# Proteome time course of human pluripotent stem cells during the first eight days of cerebral organoid differentiation (1 to 211 of 422)

Human pluripotent stem cells were induced to differentiate toward cerebral organoids and sampled from minutes to days after the start of differentiation. Whole organoid lysates were digested and measured by isobaric-tag proteomics. Early points capture rapid signalling responses, while later points cover exit from pluripotency and commitment to the neuroectodermal lineage.

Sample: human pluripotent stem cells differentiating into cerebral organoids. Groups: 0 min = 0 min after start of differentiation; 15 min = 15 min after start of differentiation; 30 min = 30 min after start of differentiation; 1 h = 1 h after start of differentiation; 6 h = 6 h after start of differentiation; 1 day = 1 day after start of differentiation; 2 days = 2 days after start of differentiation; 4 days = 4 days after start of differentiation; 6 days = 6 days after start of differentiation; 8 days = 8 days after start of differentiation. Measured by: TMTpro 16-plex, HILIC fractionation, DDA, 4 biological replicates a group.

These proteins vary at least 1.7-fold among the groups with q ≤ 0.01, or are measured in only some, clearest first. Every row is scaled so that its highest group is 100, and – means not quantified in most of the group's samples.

gene,protein,0 min,15 min,30 min,1 h,6 h,1 day,2 days,4 days,6 days,8 days
WLS,Protein wntless homolog,6,6,6,5,7,16,26,57,80,100
WNT8B,Protein Wnt-8b,6,6,6,6,6,7,15,29,65,100
VIM,Vimentin,7,7,7,7,7,14,28,49,73,100
UGP2,UTP--glucose-1-phosphate uridylyltransferase,100,99,99,98,98,79,55,33,25,24
SOX3,Transcription factor SOX-3,12,11,11,11,12,18,31,58,84,100
L1TD1,LINE-1 type transposase domain-containing protein 1,96,96,97,100,93,65,45,29,24,23
PYCARD,Apoptosis-associated speck-like protein containing a CARD,100,97,95,98,91,72,47,31,21,18
PODXL,Podocalyxin,97,97,100,97,90,69,50,29,28,26
TPBG,Trophoblast glycoprotein,18,15,17,17,16,33,59,70,77,100
ZFHX4,Zinc finger homeobox protein 4,15,15,16,15,18,33,61,84,77,100
FKBP9/FKBP9P1,Peptidyl-prolyl cis-trans isomerase FKBP9,26,25,24,25,26,24,27,46,74,100
PHC2,Polyhomeotic-like protein 2,20,21,20,19,23,34,53,93,100,94
DNMT3B,DNA (cytosine-5)-methyltransferase 3B,100,94,96,100,84,62,38,30,28,27
ZIC3/ZIC4/ZIC1,Zinc finger protein ZIC 3,96,99,91,95,100,75,36,21,24,28
ELAVL4,ELAV-like protein 4,13,13,14,13,13,13,14,26,63,100
CDH1,Cadherin-1,100,100,99,100,91,61,36,30,31,31
NPY1R,Neuropeptide Y receptor type 1,100,98,97,98,91,86,46,27,22,22
GSTM3,Glutathione S-transferase Mu 3,27,27,27,26,25,27,26,35,59,100
HP1BP3,Heterochromatin protein 1-binding protein 3,34,34,34,34,35,37,45,67,83,100
SYT7,Synaptotagmin-7,92,100,92,92,91,59,28,18,18,20
NES,Nestin,29,29,29,28,30,34,52,79,91,100
SERPINB9,Serpin B9,97,100,95,96,88,56,38,29,26,26
ISYNA1,Inositol-3-phosphate synthase 1,28,29,30,30,29,31,34,59,89,100
H1-10,Histone H1.10,29,29,29,28,31,34,44,65,82,100
CNTFR,Ciliary neurotrophic factor receptor subunit alpha,23,23,23,23,23,38,61,92,93,100
SMPDL3B,Acid sphingomyelinase-like phosphodiesterase 3b,99,100,96,99,95,77,49,30,28,24
CLDN6,Claudin-6,100,97,94,96,96,82,55,29,25,22
ALDH2,"Aldehyde dehydrogenase, mitochondrial",33,33,34,34,33,32,37,81,100,92
DDAH2,Putative hydrolase DDAH2,34,35,35,34,35,40,49,66,79,100
H1-0,Histone H1.0,24,24,25,25,21,25,39,63,82,100
ANP32B,Acidic leucine-rich nuclear phosphoprotein 32 family member B,36,36,36,36,35,35,48,72,89,100
CRIP1,Cysteine-rich protein 1,22,22,24,22,22,26,40,100,95,83
GPC3,Glypican-3,29,30,29,29,29,43,82,100,73,79
MACROH2A2,Core histone macro-H2A.2,34,35,35,36,35,44,60,84,95,100
LARP7,La-related protein 7,42,43,43,43,44,47,66,95,100,95
DPYSL4,Dihydropyrimidinase-related protein 4,35,36,35,35,36,39,42,51,69,100
DPYSL5,Dihydropyrimidinase-related protein 5,29,31,30,29,32,41,59,75,89,100
SNCG,Gamma-synuclein,21,21,21,21,18,17,14,17,44,100
POLR3G,DNA-directed RNA polymerase III subunit RPC7,100,95,95,93,96,70,62,43,37,32
HSPB1,Heat shock protein beta-1,98,96,100,100,93,62,36,35,40,58
RBP1,Retinol-binding protein 1,19,19,18,17,18,16,13,23,75,100
EEF1A2,Elongation factor 1-alpha 2,94,96,100,96,88,76,55,42,35,39
BAG2,BAG family molecular chaperone regulator 2,99,97,96,100,96,91,68,46,41,45
PCDH1,Protocadherin-1,98,97,96,99,100,85,65,44,41,41
MACROH2A1,Core histone macro-H2A.1,40,40,39,40,38,38,46,68,86,100
ASS1,Argininosuccinate synthase,100,98,95,95,97,91,75,45,40,33
CDH2,Cadherin-2,39,40,40,38,44,64,82,92,93,100
EPHA7,Ephrin type-A receptor 7,28,30,28,27,28,35,47,59,84,100
STX3,Syntaxin-3,99,97,100,100,97,80,57,46,44,35
VRTN,Vertnin,98,97,99,100,96,86,69,50,44,39
PRTFDC1,Phosphoribosyltransferase domain-containing protein 1,43,42,42,43,44,47,60,86,94,100
MAP2,Microtubule-associated protein 2,32,31,33,32,32,38,45,65,84,100
NID1,Nidogen-1,29,29,29,30,27,29,59,75,100,92
EPCAM,Epithelial cell adhesion molecule,100,95,91,98,84,51,38,32,32,31
VSNL1,Visinin-like protein 1,40,42,40,39,43,64,100,73,39,26
CENPV,Centromere protein V,43,44,43,44,45,50,64,85,94,100
SFRP2,Secreted frizzled-related protein 2,27,28,26,26,28,34,39,64,100,91
GPX7,Glutathione peroxidase 7,46,44,44,45,45,43,44,59,85,100
APOE,Apolipoprotein E,100,98,99,96,94,78,57,46,43,42
ESRP1,Epithelial splicing regulatory protein 1,97,98,100,98,92,69,48,44,42,45
GSTM2,Glutathione S-transferase Mu 2,39,39,40,38,39,44,45,57,75,100
NCAM1,Neural cell adhesion molecule 1,37,37,38,36,35,45,59,80,91,100
AP1M2,AP-1 complex subunit mu-2,97,100,98,98,95,80,59,46,46,41
CIRBP,Cold-inducible RNA-binding protein,45,45,44,44,51,56,64,79,87,100
NHERF1,Na(+)/H(+) exchange regulatory cofactor NHE-RF1,98,100,96,95,97,82,67,48,43,43
FHL2,Four and a half LIM domains protein 2,100,93,92,92,100,87,84,49,41,33
POU3F1,"POU domain, class 3, transcription factor 1",41,42,40,40,47,61,93,100,87,79
RPS6KA3,Ribosomal protein S6 kinase alpha-3,42,41,42,41,41,45,52,71,90,100
FYTTD1,UAP56-interacting factor,43,44,44,44,44,51,61,84,96,100
TJP2,Tight junction protein 2,99,96,97,100,98,81,66,51,46,44
NLN,"Neurolysin, mitochondrial",99,100,98,99,99,92,77,61,54,50
CKMT1A,"Creatine kinase U-type, mitochondrial",99,99,100,98,92,75,61,48,45,46
TMOD2,Tropomodulin-2,33,33,35,34,33,32,33,42,60,100
COTL1,Coactosin-like protein,33,32,33,33,32,34,35,58,83,100
MAP1B,Microtubule-associated protein 1B,40,41,40,39,41,45,59,63,74,100
HTATIP2,Protein HTATIP2,99,95,100,99,92,80,64,54,52,44
GAP43,Neuromodulin,17,18,17,17,19,29,38,35,59,100
MFGE8,Lactadherin,93,91,96,100,83,56,39,37,35,33
MSI1,RNA-binding protein Musashi homolog 1,47,49,52,49,47,51,54,76,94,100
CAP2,Adenylyl cyclase-associated protein 2,47,47,49,49,47,51,59,79,91,100
PKM,Pyruvate kinase PKM,34,35,34,34,32,32,42,59,82,100
GGH,Gamma-glutamyl hydrolase,40,40,41,41,40,44,47,72,88,100
GSTM1,Glutathione S-transferase Mu 1,39,38,39,37,38,45,53,68,81,100
PLS3,Plastin-3,100,99,99,96,92,68,48,43,44,46
L1RE1,LINE-1 retrotransposable element ORF1 protein,97,98,96,94,100,88,70,55,47,45
MCAM,Cell surface glycoprotein MUC18,36,34,37,37,34,37,45,69,89,100
FSCN1,Fascin,42,42,42,42,41,42,52,71,85,100
PLS1,Plastin-1,100,97,98,97,95,91,79,59,50,50
COBL,Protein cordon-bleu,92,91,93,100,88,54,33,29,24,27
FTL,Ferritin light chain,100,96,92,96,92,62,41,36,45,45
F11R,Junctional adhesion molecule A,100,97,100,99,93,84,73,51,47,41
SLC7A3,Cationic amino acid transporter 3,96,100,97,100,92,83,69,49,47,31
NHLRC2,NHL repeat-containing protein 2,50,52,52,52,52,56,55,74,89,100
PRODH,"Proline dehydrogenase 1, mitochondrial",100,96,97,96,93,74,54,43,39,38
GNG12,Guanine nucleotide-binding protein G(I)/G(S)/G(O) subunit gamma-12,45,44,44,44,45,60,75,91,93,100
FHOD3,FH1/FH2 domain-containing protein 3,41,40,41,39,47,72,100,79,56,46
S100A11,Protein S100-A11,97,100,98,100,90,71,56,50,39,42
LMNA,Prelamin-A/C,99,97,98,100,96,79,65,62,52,49
CTNND2,Catenin delta-2,43,43,44,43,42,48,64,85,87,100
HMOX1,Heme oxygenase 1,97,88,94,100,88,59,39,36,35,36
NAV1,Neuron navigator 1,49,50,51,50,52,60,69,94,100,91
DCX,Neuronal migration protein doublecortin,20,20,20,19,20,22,21,25,51,100
RAI1,Retinoic acid-induced protein 1,41,41,41,41,44,50,70,90,94,100
YBX2,Y-box-binding protein 2,95,89,88,94,100,97,86,53,37,40
IDH2,"Isocitrate dehydrogenase [NADP], mitochondrial",45,48,45,44,49,52,73,78,92,100
CD2AP,CD2-associated protein,99,96,98,96,100,92,84,68,57,52
IAH1,Isoamyl acetate-hydrolyzing esterase 1 homolog,38,37,40,39,40,38,48,63,82,100
NEO1,Neogenin,51,53,51,52,49,50,62,79,90,100
SVIL,Supervillin,44,43,46,45,44,47,53,69,82,100
RAB8B,Ras-related protein Rab-8B,52,52,54,51,54,61,69,82,92,100
CYB5A,Cytochrome b5,100,94,94,99,96,72,66,55,51,54
VIL1,Villin-1,99,96,99,96,100,84,65,52,47,54
REXO2,"Oligoribonuclease, mitochondrial",100,98,99,96,95,84,68,58,54,46
FABP7,"Fatty acid-binding protein, brain",34,35,36,36,35,37,55,71,86,100
SUN2,SUN domain-containing protein 2,46,44,46,44,43,45,55,72,89,100
RILPL1,RILP-like protein 1,48,51,46,48,50,55,73,83,94,100
CTBP1,C-terminal-binding protein 1,53,53,54,53,53,59,66,86,96,100
TARS1,"Threonine--tRNA ligase 1, cytoplasmic",96,99,99,100,90,81,61,51,56,51
LNPK,Endoplasmic reticulum junction formation protein lunapark,42,43,42,43,43,46,54,68,79,100
EZR,Ezrin,100,99,100,98,95,82,73,58,55,62
NIT2,Omega-amidase NIT2,54,57,58,58,58,56,53,67,80,100
C1GALT1,Glycoprotein-N-acetylgalactosamine 3-beta-galactosyltransferase 1,100,100,97,96,97,79,62,45,50,49
NDRG2,Protein NDRG2,80,76,81,81,81,65,46,39,55,100
ECI2,Enoyl-CoA delta isomerase 2,97,100,98,98,99,87,67,54,61,70
MTCL1,Microtubule cross-linking factor 1,94,95,94,95,99,100,90,65,49,52
CCDC6,Coiled-coil domain-containing protein 6,100,100,97,97,100,92,80,60,56,54
CEBPZ,CCAAT/enhancer-binding protein zeta,99,98,100,100,97,85,71,64,58,54
PCYT1B,Choline-phosphate cytidylyltransferase B,96,94,93,94,99,100,91,61,51,50
CENPVL3/CENPVL2/CENPVL1,Centromere protein V-like protein 3,46,48,50,49,49,54,67,84,94,100
CLGN,Calmegin,47,45,45,46,46,49,52,76,100,93
SAMHD1,Deoxynucleoside triphosphate triphosphohydrolase SAMHD1,95,100,96,95,94,83,67,59,51,50
SYNE2,Nesprin-2,56,58,57,56,58,67,75,82,83,100
ANXA11,Annexin A11,100,99,100,99,97,86,65,56,60,68
DYNLL2,"Dynein light chain 2, cytoplasmic",50,52,52,49,54,60,77,100,96,100
EPB41L1,Band 4.1-like protein 1,46,46,46,44,50,71,94,100,75,73
CALB1,Calbindin,93,97,92,100,91,80,64,51,44,45
RBPMS2,RNA-binding protein with multiple splicing 2,100,96,92,97,99,74,58,42,44,42
AGRN,Agrin,53,53,55,54,55,59,69,86,99,100
MYO1D,Unconventional myosin-Id,97,90,100,99,90,69,49,43,46,58
SEMA6A,Semaphorin-6A,100,98,99,96,95,76,59,47,51,53
CEP128,Centrosomal protein of 128 kDa,48,47,47,48,44,48,51,72,91,100
TAP2/ABCB10,Antigen peptide transporter 2,97,96,100,99,95,83,59,47,38,37
JAM3,Junctional adhesion molecule C,57,56,57,53,56,65,71,84,90,100
ALPL,"Alkaline phosphatase, tissue-nonspecific isozyme",75,75,75,74,77,91,100,88,65,49
DSG2,Desmoglein-2,100,98,99,99,100,95,77,58,56,60
DDX21,Nucleolar RNA helicase 2,99,100,98,99,100,90,84,69,64,55
CYBA,Cytochrome b-245 light chain,95,99,100,98,97,87,75,58,53,45
SEPTIN11,Septin-11,51,51,50,49,47,59,64,90,91,100
ITPK1,Inositol-tetrakisphosphate 1-kinase,100,91,98,99,95,81,62,48,48,45
OAT,"Ornithine aminotransferase, mitochondrial",98,96,98,100,95,78,68,56,58,56
BMI1,Polycomb complex protein BMI-1,53,54,53,54,55,56,70,92,94,100
TUBB3,Tubulin beta-3 chain,39,40,40,38,38,36,34,40,56,100
AASS,"Alpha-aminoadipic semialdehyde synthase, mitochondrial",98,100,97,98,100,90,81,66,61,56
ERBB2,Receptor tyrosine-protein kinase erbB-2,100,94,97,100,97,78,64,56,55,54
PDCD4,Programmed cell death protein 4,50,49,50,50,47,51,62,88,92,100
PTGR1,Prostaglandin reductase 1,50,52,51,52,52,55,61,80,86,100
C11orf54,Ester hydrolase C11orf54,53,51,50,52,54,51,57,76,86,100
CFL2,Cofilin-2,50,51,50,50,49,49,48,63,75,100
MYEF2,Myelin expression factor 2,55,54,55,54,54,61,73,86,89,100
SERPINB6,Serpin B6,67,69,68,68,64,56,46,55,78,100
LMNB1,Lamin-B1,57,58,57,56,59,62,77,86,92,100
LRP2,Low-density lipoprotein receptor-related protein 2,38,37,38,37,39,52,77,88,100,97
SLC39A10,Zinc transporter ZIP10,52,51,57,56,52,56,67,80,88,100
PLCB3,"1-phosphatidylinositol 4,5-bisphosphate phosphodiesterase beta-3",99,97,100,100,95,90,81,68,60,56
GREB1L,GREB1-like protein,50,52,50,51,55,79,100,93,59,45
FARP1,"FERM, ARHGEF and pleckstrin domain-containing protein 1",57,57,57,58,57,60,68,86,95,100
BAIAP2L1,BAR/IMD domain-containing adapter protein 2-like 1,99,98,98,98,100,97,90,71,58,54
UGDH,UDP-glucose 6-dehydrogenase,55,57,53,53,55,58,71,95,100,95
KPNA2,Importin subunit alpha-1,96,98,98,99,100,94,82,63,61,54
SCRN1,Secernin-1,34,35,34,33,36,37,47,58,78,100
SC5D,Lathosterol oxidase,98,97,96,97,100,77,65,47,48,49
NRCAM,Neuronal cell adhesion molecule,45,49,47,45,49,63,100,95,65,60
ASRGL1,Isoaspartyl peptidase/L-asparaginase,50,48,48,48,49,57,62,73,92,100
EHD4,EH domain-containing protein 4,97,100,97,98,99,85,72,57,51,48
DPPA4,Developmental pluripotency-associated protein 4,97,95,100,99,90,75,59,58,55,53
DAAM1,Disheveled-associated activator of morphogenesis 1,33,13,17,38,46,33,27,79,100,37
RBPMS,RNA-binding protein with multiple splicing,95,97,100,99,99,88,75,51,43,50
CBFB,Core-binding factor subunit beta,53,55,54,54,54,61,71,88,95,100
CKAP4,Cytoskeleton-associated protein 4,58,59,57,57,60,64,72,91,98,100
LZIC,Protein LZIC,50,51,51,49,48,54,62,73,86,100
MAP7,Ensconsin,94,100,95,90,98,78,60,51,50,54
GPC6,Glypican-6,34,37,36,29,36,40,48,76,84,100
BEND3,BEN domain-containing protein 3,94,100,96,93,100,96,78,63,56,52
AK3,"GTP:AMP phosphotransferase AK3, mitochondrial",60,59,60,59,59,54,52,57,77,100
TUBA4A,Tubulin alpha-4A chain,95,97,100,95,83,66,51,47,41,44
TMEM38B,Trimeric intracellular cation channel type B,48,46,48,47,46,49,57,88,100,85
PHF6,PHD finger protein 6,52,52,51,52,54,65,75,100,99,98
PRTG,Protogenin,41,44,43,42,47,73,87,100,85,51
DLGAP5,Disks large-associated protein 5,96,97,97,99,100,93,94,71,64,57
UCHL1,Ubiquitin carboxyl-terminal hydrolase isozyme L1,96,100,98,98,94,86,73,58,57,60
SCCPDH,Saccharopine dehydrogenase-like oxidoreductase,47,50,51,48,52,50,58,66,79,100
BSG,Basigin,100,100,100,97,99,86,79,68,65,56
RCN1,Reticulocalbin-1,55,57,55,55,59,65,84,89,100,99
CRELD1,Protein disulfide isomerase CRELD1,52,51,51,53,49,54,65,77,79,100
ARHGEF16,Rho guanine nucleotide exchange factor 16,98,99,97,97,100,83,63,55,54,55
LYN,Tyrosine-protein kinase Lyn,98,99,96,94,100,82,64,52,50,49
SORL1,Sortilin-related receptor,100,97,100,98,99,99,82,59,51,52
MAP2K6,Dual specificity mitogen-activated protein kinase kinase 6,53,54,54,54,56,60,72,96,93,100
GLIPR2,Golgi-associated plant pathogenesis-related protein 1,95,92,88,88,100,82,64,52,48,52
LGALS3,Galectin-3,96,100,94,92,98,93,73,56,49,49
NEFM,Neurofilament medium polypeptide,38,37,42,40,28,26,28,45,69,100
ARFGAP3,ADP-ribosylation factor GTPase-activating protein 3,59,56,58,58,57,62,68,91,91,100
SLC38A1,Sodium-coupled neutral amino acid symporter 1,93,90,100,98,90,72,47,50,54,40
SGSH,N-sulphoglucosamine sulphohydrolase,49,48,48,48,49,53,55,75,90,100
EPHA1,Ephrin type-A receptor 1,100,97,96,99,87,70,55,46,49,52
TTF2,Transcription termination factor 2,100,99,99,99,98,83,73,57,60,53
CDK6,Cyclin-dependent kinase 6,55,55,55,53,56,43,36,44,88,100
RSL24D1,Probable ribosome biogenesis protein RLP24,89,86,90,89,100,86,74,65,65,52
SH3BP4,SH3 domain-binding protein 4,99,97,94,93,100,89,69,58,57,59
NLGN4X/NLGN4Y,"Neuroligin-4, X-linked",100,97,100,98,91,72,62,56,60,65
PDLIM1,PDZ and LIM domain protein 1,100,97,96,96,95,85,71,59,57,55

Pluripotency-associated proteins such as DNMT3B, L1TD1, PODXL, CDH1 and CLDN6 stay at their highest through the first hours, then decline from day 1. Neural progenitor and early neuronal proteins (SOX3, nestin, vimentin, ZFHX4, WNT8B, ELAVL4) rise and peak at day 8. The proteome barely changes between the minute and hour time points, so protein-level remodelling mostly begins around the first day.